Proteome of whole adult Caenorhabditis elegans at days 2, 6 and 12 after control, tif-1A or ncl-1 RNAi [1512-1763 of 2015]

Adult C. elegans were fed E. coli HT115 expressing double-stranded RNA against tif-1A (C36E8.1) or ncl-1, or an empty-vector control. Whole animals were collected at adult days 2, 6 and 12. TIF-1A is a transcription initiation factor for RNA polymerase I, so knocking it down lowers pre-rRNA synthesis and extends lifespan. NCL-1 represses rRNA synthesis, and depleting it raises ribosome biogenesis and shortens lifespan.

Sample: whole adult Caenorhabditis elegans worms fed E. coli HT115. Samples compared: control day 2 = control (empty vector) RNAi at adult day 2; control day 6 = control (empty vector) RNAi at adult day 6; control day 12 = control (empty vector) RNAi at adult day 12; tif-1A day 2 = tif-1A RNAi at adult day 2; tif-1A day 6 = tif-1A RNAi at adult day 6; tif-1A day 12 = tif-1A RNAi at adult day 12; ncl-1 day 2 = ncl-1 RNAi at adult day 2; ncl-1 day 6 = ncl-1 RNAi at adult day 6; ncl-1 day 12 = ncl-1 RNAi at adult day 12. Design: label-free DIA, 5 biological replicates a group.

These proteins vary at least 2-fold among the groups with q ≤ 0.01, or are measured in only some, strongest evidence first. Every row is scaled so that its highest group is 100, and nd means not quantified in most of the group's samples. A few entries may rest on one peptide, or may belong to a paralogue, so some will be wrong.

symbol	name	control day 2	control day 6	control day 12	tif-1A day 2	tif-1A day 6	tif-1A day 12	ncl-1 day 2	ncl-1 day 6	ncl-1 day 12
osm-11	Notch ligand osm-11	73	83	71	100	89	42	54	82	78
imp-1	IntraMembrane Protease (IMPAS) family	67	49	100	67	67	91	71	42	68
tnt-3	TropoNin T	73	48	52	100	64	63	72	40	40
CELE_Y43F4B.7	Amino acid transporter transmembrane domain-containing protein	53	84	95	47	75	100	57	73	90
C14H10.3	Pyridoxal-dependent decarboxylase domain-containing protein 1	83	100	57	63	76	52	62	82	46
fbxc-47	F-box C protein	47	77	64	76	100	77	58	83	56
CELE_F12E12.11	DeHydrogenases, Short chain	51	100	89	36	60	71	50	54	nd
scav-2	SCAVenger receptor (CD36 family) related	53	79	98	54	67	98	44	72	100
CELE_Y61A9LA.10	Bms1-type G domain-containing protein	64	36	32	47	31	18	100	84	82
CELE_Y39B6A.3	Iron-sulfur cluster assembly 1 homolog, mitochondrial	80	100	21	64	56	49	61	50	52
CELE_Y32F6A.5	Retinoid-inducible serine carboxypeptidase	68	87	77	51	63	99	49	76	100
chil-10	CHItinase-Like	100	71	37	37	46	33	54	46	35
ugt-26	UDP-glucuronosyltransferase	60	100	47	40	64	83	65	84	42
xrn-1	5'-3' exoribonuclease 1	35	40	53	44	56	100	39	44	58
fem-1	Sex-determining protein fem-1	100	68	41	79	76	55	81	64	48
cps-6	Endonuclease G, mitochondrial	82	66	48	77	67	60	100	60	54
mct-3	MonoCarboxylate Transporter family	100	71	52	90	90	54	71	69	41
CELE_T20D3.3	CHCH domain-containing protein	43	55	54	57	54	63	73	100	90
C27D8.4	NAD-dependent epimerase/dehydratase domain-containing protein	50	56	76	60	62	100	46	57	74
clec-91	C-type lectin domain-containing protein 91	45	61	100	56	52	65	78	58	74
C03B1.14	CHANNEL_COLICIN domain-containing protein	63	78	43	63	100	69	45	60	44
tag-120	Transmembrane BAX inhibitor motif-containing protein 4	37	47	66	32	55	100	43	47	71
ins-19	INSulin related	nd	nd	100	nd	16	17	nd	23	51
CELE_R02C2.7	DUF4440 domain-containing protein	38	44	85	61	50	100	49	58	79
CELE_Y49E10.21	RAD50-interacting protein 1	42	63	86	43	63	100	31	42	47
zig-7	Zwei Ig domain protein zig-7	46	47	76	47	67	100	38	46	72
Y110A2AM.1	Uncharacterized protein	100	66	53	92	96	67	91	79	48
pfut-1	GDP-fucose protein O-fucosyltransferase 1	81	100	56	75	79	46	66	75	49
C03C11.1	Collagen triple helix repeat protein	100	74	53	73	49	30	94	78	58
sec-16A.1	Protein transport protein sec-16A.1	100	76	44	88	84	83	100	71	56
CELE_T28D6.3	Cystatin domain-containing protein	48	74	100	62	45	59	52	52	62
CELE_ZK742.3	NADH:flavin oxidoreductase/NADH oxidase N-terminal domain-containing protein	100	90	24	68	62	17	71	75	39
CELE_Y57A10A.13	3'-5' exonuclease domain-containing protein	51	53	51	43	55	42	66	100	79
efr-3	Protein EFR3 homolog	53	72	100	49	57	73	58	68	94
swsn-3	SWI/SNF nucleosome remodeling complex component	49	51	100	59	64	86	90	57	96
R11F4.1	Probable glycerol kinase	20	45	87	70	28	100	27	40	98
hlh-30	Helix-loop-helix protein 30	73	58	64	71	82	100	64	44	66
gcc-2	GRIP and coiled-coil domain-containing protein 2	40	35	39	35	100	97	34	36	35
tgt-2	Queuine tRNA-ribosyltransferase accessory subunit 2	59	47	41	75	78	55	100	86	82
gna-2	Glucosamine phosphate N-Acetyl transferase	100	82	54	71	42	20	81	77	56
rfc-1	RFC (DNA replication factor) family	50	57	100	47	43	58	48	55	79
gsnl-1	Gelsolin-like protein 1	49	57	77	54	57	66	55	69	100
rpl-36A	Large ribosomal subunit protein eL42	100	84	43	76	55	34	81	100	53
CELE_Y71H2AM.1	N(6)-L-threonylcarbamoyladenine synthase	51	49	56	59	57	71	87	93	100
CELE_D2045.9	Glycosyltransferase 25 family member	43	78	82	52	58	57	58	92	100
eps-8	EPS (Human endocytosis) related	51	48	63	78	76	100	49	44	50
sams-4	Probable S-adenosylmethionine synthase 4	58	40	56	74	68	64	100	50	57
dpff-1	Zinc finger protein dpff-1	40	34	100	55	53	75	57	55	87
ZK1236.5	Uncharacterized protein ZK1236.5	60	61	42	67	55	41	85	100	73
C07E3.3	SH2 domain-containing protein	51	63	100	43	52	92	61	75	96
ipla-2	Intracellular phospholipase A2	51	53	66	51	100	70	27	52	nd
acs-1	Fatty Acid CoA Synthetase family	79	100	73	87	100	58	56	82	49
natc-2	N-alpha-AcetylTransferase C complex subunit	32	54	100	32	32	43	29	44	45
CELE_K08C7.6	GLPGLI family protein	48	66	98	66	79	100	44	65	85
mak-2	MAP kinase-activated protein kinase mak-2	29	43	nd	43	40	51	32	32	100
CELE_ZC434.7	Cytochrome c oxidase assembly factor 6 homolog	23	100	nd	21	24	33	20	26	36
CELE_Y41D4B.26	Chondroitin sulfate proteoglycan 4	nd	nd	100	nd	31	41	99	nd	60
CELE_H28G03.2	WW domain-binding protein 11	47	33	22	53	17	18	21	14	100
dhs-24	DeHydrogenases, Short chain	88	70	55	89	67	48	100	88	71
CELE_F53F1.3	NADP-dependent oxidoreductase domain-containing protein	88	81	58	85	100	71	71	77	49
rps-15	Small ribosomal subunit protein uS19	100	71	53	71	45	32	79	76	54
C25H3.11	Uncharacterized protein	49	75	100	63	74	93	55	69	94
Y47D3A.21	Density-regulated protein homolog	100	66	47	94	88	88	97	67	57
lntl-1	LIN-24 (Twenty-four) Like	45	46	69	49	64	100	44	45	68
nmad-1	DNA N6-methyl adenine demethylase	67	67	49	100	90	79	70	68	49
lrp-1	Low-density lipoprotein receptor-related protein	50	52	81	61	66	86	50	54	100
C54E4.5	Inositol oxygenase	33	35	100	35	39	19	32	42	11
pcbd-1	Putative pterin-4-alpha-carbinolamine dehydratase	73	82	51	81	100	86	49	55	38
ctg-1	Protein ctg-1	56	85	79	71	100	88	49	67	58
unc-18	Acetylcholine regulator unc-18	61	100	87	50	50	36	44	61	57
poml-4	PON (Paraoxonase) and MEC-6 Like	100	nd	nd	30	71	nd	87	nd	nd
rnh-1.0	ribonuclease H	42	68	72	73	84	94	58	68	100
mtk-1	MTK1/MEKK4 homolog	44	58	77	45	89	100	38	74	72
sqt-3	Cuticle collagen 1	nd	nd	nd	nd	31	18	100	nd	nd
CELE_Y71F9AR.4	BON domain-containing protein	73	45	nd	72	64	48	100	60	51
pcp-1	Putative serine protease pcp-1	100	38	77	84	43	53	77	42	52
noah-1	NOmpA Homolog (Drosophila nompA: no mechanoreceptor potential A)	26	25	83	42	63	62	100	32	65
C36B7.6	Cleft lip and palate transmembrane protein 1 homolog	85	70	64	86	100	79	78	68	45
CELE_Y48G8AL.13	TLC domain-containing protein	61	48	nd	72	100	45	29	33	nd
CELE_F20A1.1	Secreted protein	42	59	72	43	72	80	41	80	100
apy-1	Apyrase apy-1	78	100	69	63	73	45	60	85	55
exos-9	EXOSome (Multiexonuclease complex) component	72	49	55	74	71	68	100	77	90
comt-3	Catechol-O-MethylTransferase family	59	63	73	37	100	51	36	54	62
clec-265	C-type LECtin	71	42	nd	100	51	40	37	31	nd
ttr-33	Transthyretin-like protein 33	44	44	89	39	56	100	75	49	80
gbh-1	Probable gamma-butyrobetaine dioxygenase	46	73	100	52	62	62	63	64	97
C18F10.7	Ankyrin repeat domain-containing protein	40	55	100	35	51	62	32	72	84
CELE_H06H21.11	Uncharacterized protein	44	41	53	55	54	49	100	85	76
cfim-2	Cleavage Factor IM (CFIm) homolog	75	45	77	79	64	75	100	45	86
CELE_R05D11.5	Transmembrane protein 208	59	61	56	76	87	100	60	52	49
CELE_Y105E8A.11	BolA-like protein 3	78	68	nd	100	83	80	73	65	42
mrpl-34	Mitochondrial Ribosomal Protein, Large	52	57	100	46	37	34	63	58	52
CELE_T24C12.3	Carbohydrate kinase PfkB domain-containing protein	98	100	62	86	82	43	91	71	66
swsn-2.2	SWI/SNF chromatin-remodeling accessory subunit 2	47	49	100	66	61	69	79	53	87
ttc-36	Tetratricopeptide repeat protein 36	100	83	54	74	83	52	75	71	45
B0511.7	FHA domain-containing protein	63	49	100	66	64	78	67	52	90
CELE_R13D11.4	aralkylamine N-acetyltransferase	43	55	100	59	71	71	40	46	54
sptl-1	Serine palmitoyltransferase 1	100	88	43	76	97	43	64	90	39
mans-2	Mannosyl-oligosaccharide 1,2-alpha-mannosidase mans-2	83	100	68	59	68	44	60	85	60
hsp-70	Heat Shock Protein	100	73	31	79	68	58	100	92	40
ced-9	Apoptosis regulator ced-9	46	31	54	68	64	100	48	42	53
mrp-1	ABC-type glutathione-S-conjugate transporter	100	70	54	51	35	25	91	80	56
perm-5	PERMeable eggshell	41	72	100	49	54	86	47	60	93
mex-6	Zinc finger protein mex-6	65	100	88	60	39	55	50	66	41
zfp-1	Zinc finger protein zfp-1	35	58	93	34	34	100	56	55	93
hpo-27	Maestro heat-like repeat-containing protein family member 1 homolog	58	61	58	68	74	100	48	53	54
CELE_W09D6.4	Secreted protein	15	nd	100	25	13	16	20	53	80
fndc-1	FUN14 domain-containing protein fndc-1	18	23	39	15	96	100	22	46	81
ifp-1	Intermediate filament protein ifp-1	83	46	48	100	67	79	99	56	50
unc-84	Nuclear migration and anchoring protein unc-84	39	44	89	60	69	96	57	27	100
smrd-1	SWI/SNF-related matrix-associated actin-dependent regulator of chromatin subfamily A containing DEAD/H box 1 homolog	77	50	79	83	70	76	100	68	89
cnc-8	CaeNaCin (Caenorhabditis bacteriocin)	60	88	100	37	55	51	50	78	70
mec-17	Alpha-tubulin N-acetyltransferase 1	43	54	83	66	79	100	41	44	66
dpy-30	Dosage compensation protein dpy-30	47	62	87	54	68	100	44	54	86
pcp-2	Prolyl Carboxy Peptidase like	100	72	40	88	74	63	85	65	61
CELE_K11D2.5	Mitochondrial transcription termination factor family protein	70	53	66	74	53	45	100	92	78
acn-1	Inactive angiotensin-converting enzyme-related protein	nd	nd	18	nd	33	17	100	nd	16
ttr-8	TransThyretin-Related family domain	49	51	68	57	64	83	54	57	100
snu-13	Small nuclear ribonucleoprotein associated homolog 13	55	40	34	68	58	48	100	86	96
pud-4	Protein Up-regulated in Daf-2(Gf)	94	91	30	43	30	30	71	100	37
trx-4	Thioredoxin	33	22	30	42	46	100	16	21	29
CELE_Y47G6A.9	DNA-directed RNA polymerase III subunit	39	34	33	47	44	56	63	57	100
CELE_F18F11.1	Peroxisomal membrane protein 4	100	36	nd	72	55	45	56	34	44
sur-7	SUppressor of activated let-60 Ras	78	82	59	74	100	63	62	67	44
smu-1	Smu-1 suppressor of mec-8 and unc-52 protein	92	47	60	86	76	65	100	52	60
wdr-48	WD repeat-containing protein 48 homolog	30	38	100	65	71	63	66	53	75
CELE_Y53G8AR.8	ATP synthase subunit s-like protein	79	71	39	98	77	53	100	93	82
marg-1	Pharyngeal MARGginal cell marker	63	54	81	78	66	100	59	47	57
try-1	TRYpsin-like protease	45	63	100	39	46	54	35	58	64
gpr-2/gpr-1	G-protein regulator 2	57	38	78	59	74	100	57	42	81
acp-6	ACid Phosphatase family	63	100	79	52	51	38	39	56	51
CELE_F22D6.2	AN1-type domain-containing protein	99	53	39	60	91	77	100	53	39
nola-3	Putative H/ACA ribonucleoprotein complex subunit 3	69	45	41	56	56	45	100	84	97
atg-9	AuTophaGy (Yeast Atg homolog)	31	75	73	41	83	100	51	74	87
ssp-10	Sperm-specific class P protein 10	94	nd	nd	100	20	42	69	35	nd
CELE_T10B5.8	NADH:flavin oxidoreductase/NADH oxidase N-terminal domain-containing protein	88	65	56	100	82	54	82	56	39
T16G12.1	Putative aminopeptidase-2	95	66	58	45	42	51	100	74	53
ttr-20	TransThyretin-Related family domain	45	42	75	51	68	100	28	31	61
dpy-18	Prolyl 4-hydroxylase subunit alpha-1	83	60	51	95	85	49	78	100	62
wdr-46	WD repeat-containing protein 46	53	70	88	50	41	47	88	95	100
ZK856.11	Probable RNA-binding protein EIF1AD	97	58	37	70	63	40	100	73	66
CELE_M28.10	Flo11 domain-containing protein	42	56	100	42	49	72	44	57	60
T19C3.3	Uncharacterized protein T19C3.3	62	64	100	62	74	95	44	43	90
lin-13	Zinc finger protein lin-13	42	56	100	43	47	56	70	50	75
cpz-2	CathePsin Z	44	62	100	50	50	82	50	62	79
C04G2.9	Nematode Specific Peptide family	58	nd	nd	100	25	nd	75	nd	nd
CELE_T03G11.6	DREV methyltransferase	51	100	97	54	45	56	45	58	81
ubc-26	UBiquitin Conjugating enzyme	100	73	81	78	52	47	87	79	29
unc-37	Transcription factor unc-37	47	57	100	55	54	66	79	43	88
rap-1	Ras-related protein Rap-1	49	100	92	38	64	58	50	82	88
col-98	COLlagen	100	31	nd	94	34	nd	32	61	nd
C51E3.6	Solute carrier family 23 member 2	nd	66	100	nd	35	59	nd	43	45
C29F7.1	CHK kinase-like domain-containing protein	56	69	40	46	60	100	74	99	60
syp-2	Biogenesis of lysosome-related organelles complex 1 subunit 1	100	62	47	87	77	57	74	62	46
CELE_Y43F8B.1	Prion-like-(Q/N-rich)-domain-bearing protein	40	72	100	60	81	85	51	64	72
haf-6	HAlF transporter (PGP related)	50	75	94	36	32	32	46	72	100
CELE_F21C10.10	3-hydroxyacyl-CoA dehydrogenase NAD binding domain-containing protein	49	78	100	60	72	95	86	77	90
CELE_W06A7.2	Uncharacterized protein	49	59	100	61	62	64	49	65	82
CELE_F10C2.5	alpha-1,2-Mannosidase	100	71	38	96	73	70	97	70	45
mep-1	MOG interacting and ectopic P-granules protein 1	61	44	82	66	61	66	100	48	75
wdr-5.1	WD repeat-containing protein wdr-5.1	59	56	92	89	91	95	100	49	93
CELE_Y49F6B.2	Fcf2 pre-rRNA processing C-terminal domain-containing protein	70	36	26	40	20	32	100	71	70
ugt-9	UDP-GlucuronosylTransferase	87	26	nd	100	96	65	76	58	nd
BE0003N10.1	polyribonucleotide nucleotidyltransferase	100	71	17	65	17	19	28	69	26
rbg-3	RaB GAP related	45	82	92	67	41	68	53	81	100
pdk-1	3-phosphoinositide-dependent protein kinase 1	49	69	100	66	100	95	71	53	87
acl-12	Putative 1-acyl-sn-glycerol-3-phosphate acyltransferase acl-12	40	89	nd	43	100	82	40	91	nd
C25G4.2	Esterase C25G4.2	38	63	100	65	46	31	46	55	55
mrpl-38	Mitochondrial Ribosomal Protein, Large	75	61	47	92	75	55	100	84	62
phm-2	Pharyngeal muscle protein 2	81	54	43	94	69	68	100	24	58
cyp-37a1	CYtochrome P450 family	66	100	55	51	60	62	51	71	38
CELE_F39C12.1	GATOR2 complex protein MIO zinc-ribbon like domain-containing protein	36	75	99	62	55	54	59	100	98
kbp-4	KNL (Kinetochore null) Binding Protein	66	48	100	72	60	73	76	55	85
CELE_T23G11.1	Transmembrane protein	51	nd	nd	100	nd	nd	20	nd	nd
C49A9.5	Uncharacterized protein	100	87	nd	46	64	37	77	86	nd
CELE_Y53C10A.6	Uncharacterized protein	71	45	100	69	73	98	99	76	97
CELE_F09F7.6	Ferritin	33	97	74	44	53	82	71	100	73
puf-11	PUF (Pumilio/FBF) domain-containing	81	100	56	72	48	38	53	84	37
CELE_F44E5.4	Heat shock protein 70	76	100	54	66	48	30	73	61	36
faah-2	Fatty Acid Amide Hydrolase homolog	96	89	60	82	100	80	81	64	32
his-40	Histone H3	40	63	89	43	47	62	43	73	100
cpz-1	Cathepsin Z-1	71	94	97	43	64	100	73	87	82
C01G8.1	Uncharacterized protein	74	100	69	68	54	57	61	93	49
cec-5	C.Elegans Chromodomain protein	59	45	100	60	57	79	73	47	100
tif-1A	RNA polymerase I-specific transcription initiation factor tif-1A	27	67	74	nd	nd	nd	48	93	100
psf-1	Probable DNA replication complex GINS protein PSF1	100	41	53	50	41	44	52	35	50
ceeh-1	Epoxide hydrolase 1	53	86	100	38	70	76	64	81	69
C35D10.5	Ubiquinol-cytochrome c chaperone domain-containing protein	81	23	28	88	100	61	68	66	43
cyp-14a3	CYtochrome P450 family	60	49	41	38	100	78	41	57	28
C14B1.2	Conserved plasma membrane protein	73	100	54	67	63	50	64	80	39
gst-12	Glutathione S-Transferase	47	35	37	70	71	100	41	28	40
C01B4.6	Aldose 1-epimerase	57	98	96	45	57	56	50	74	100
amt-4	Ammonium transporter	81	84	100	49	56	69	77	78	72
paqr-1	Progestin and adipoQ receptor-like protein 1	66	59	53	81	100	73	38	49	42
rrp-8	Ribosomal RNA-processing protein 8	78	45	52	73	71	55	100	82	98
CELE_LLC1.2	DUF19 domain-containing protein	90	85	100	39	45	64	74	67	95
CELE_T13G4.4	Hcy-binding domain-containing protein	77	100	57	68	80	48	57	73	nd
CELE_Y55F3BR.1	ATP-dependent RNA helicase DDX1	48	64	90	43	73	76	63	68	100
prp-38	Yeast PRP (Splicing factor) related	61	57	57	100	93	98	66	28	94
egg-1	LDL receptor repeat-containing protein egg-1	61	67	100	50	52	83	51	82	72
CELE_F25H8.1	tRNA (guanine(9)-N(1))-methyltransferase	68	44	46	66	45	43	100	80	73
abhd-3.1	ABHydrolase Domain containing homolog	100	100	61	81	77	52	73	88	47
ugt-1	UDP-GlucuronosylTransferase	100	69	45	66	68	40	100	64	41
rpl-28	Large ribosomal subunit protein eL28	100	43	21	54	33	22	77	47	30
ssp-34	Sperm-specific class P protein 34	46	nd	nd	100	26	nd	80	nd	nd
CELE_F55B11.3	DUF19 domain-containing protein	48	50	100	60	60	97	47	52	79
CELE_Y43F4B.10	Nucleus	87	42	87	67	61	60	100	55	58
CELE_R08E3.2	Uncharacterized protein	55	65	70	51	71	100	47	41	60
CELE_W05F2.3	Transmembrane protein	52	100	87	58	57	81	38	87	43
swd-2.2	Set1 WD40 repeat protein homolog	38	35	100	35	30	53	39	51	85
CELE_F21H7.5	Major sperm protein	90	25	nd	100	42	nd	96	nd	nd
CELE_F16C3.2	DUF19 domain-containing protein	nd	nd	85	nd	nd	29	nd	nd	100
CELE_Y38F2AR.9	Protein transport protein Sec61 subunit beta	84	100	46	74	67	57	81	76	55
CELE_F32D8.4	PIH1 N-terminal domain-containing protein	51	43	44	60	55	48	88	100	68
CELE_F09E5.11	Transmembrane protein 199	81	51	59	100	72	67	65	49	nd
CELE_F33A8.4	CTCHY-type domain-containing protein	58	34	31	46	37	31	100	72	88
CELE_F25H8.2	H/ACA ribonucleoprotein complex non-core subunit NAF1	32	32	25	36	48	25	100	79	77
CELE_F27C1.6	Small-subunit processome	61	45	42	55	30	51	100	89	85
CELE_K12H6.6	TLC domain-containing protein	45	49	56	41	61	100	56	55	92
memo-1	Protein memo-1 homolog	45	47	91	81	53	100	86	52	74
CELE_Y44A6D.2	Antitoxin	72	48	37	84	78	100	54	31	32
CELE_Y37H2A.13	TransThyretin-Related family domain	nd	50	100	nd	38	46	nd	47	63
pqn-53	Prion-like-(Q/N-rich)-domain-bearing protein	76	56	81	52	54	42	86	61	100
CELE_Y48E1B.2	G domain-containing protein	65	68	58	54	53	50	82	100	73
R10E11.5	Uncharacterized protein R10E11.5	100	75	63	78	68	45	74	87	nd
fkb-4	Peptidyl-prolyl cis-trans isomerase	64	nd	nd	100	47	nd	58	nd	nd
hxk-1	Phosphotransferase	100	39	73	92	71	72	76	36	80
aqp-1	AQuaPorin or aquaglyceroporin related	28	47	80	40	42	100	90	56	62
hinf-1	HIstone Nuclear Factor p (P) homolog	nd	nd	93	32	51	45	100	65	84
CELE_T27D12.1	Major facilitator superfamily (MFS) profile domain-containing protein	58	42	56	59	92	100	51	46	64
B0222.5	BPTI/Kunitz inhibitor domain-containing protein	45	78	100	38	41	51	46	62	82
msd-2	Major Sperm protein Domain containing	73	nd	nd	100	38	27	73	nd	nd
dpy-28	Condensin complex subunit 1	57	49	100	66	66	84	95	61	98
CELE_Y34D9A.7	PSP proline-rich domain-containing protein	54	57	100	47	51	73	53	46	75
CELE_Y40B1B.7	Coiled-coil domain-containing protein 86	nd	nd	79	nd	nd	28	nd	68	100
acs-22	Fatty Acid CoA Synthetase family	98	100	45	51	56	57	91	91	47
cdd-1	CytiDine Deaminase	90	86	58	99	83	51	100	87	49
CELE_F55D12.2	CRAL-TRIO domain-containing protein	28	47	44	89	100	68	26	39	19
CELE_Y38A10A.7	N-alpha-acetyltransferase 40	51	69	31	80	84	100	77	85	100
cab-1	Protein cab-1	71	80	100	40	45	54	76	79	93
nrde-3	Nuclear RNAi defective-3 protein	47	48	84	47	53	58	100	48	79
CELE_F35F10.5	DUF19 domain-containing protein	69	50	56	72	97	100	51	44	38
cct-4	T-complex protein 1 subunit delta	100	65	54	81	59	49	96	72	59
dod-17	Downstream Of DAF-16 (Regulated by DAF-16)	86	88	nd	100	86	38	63	88	nd
mrpl-17	Mitochondrial Ribosomal Protein, Large	82	61	41	100	78	68	99	80	59
mat-3	Cell division cycle protein 23 homolog	100	57	59	52	49	49	90	57	50
CELE_K11H12.4	CUB_2 domain-containing protein	62	72	76	99	100	94	48	47	58
lin-26	Transcription factor lin-26	25	30	68	41	48	44	100	31	72
CELE_F20A1.10	Transcellular chaperone signaling (X)cross tissue	55	54	58	42	50	76	44	57	100
nape-2	N-acyl-phosphatidylethanolamine-hydrolyzing phospholipase D 2	34	100	55	34	57	80	37	61	86
rpb-10	DNA-directed RNA polymerases I, II, and III subunit RPABC5	63	48	41	66	83	86	100	69	75
C17H12.8	CUB-like domain-containing protein	50	100	94	60	47	55	31	83	80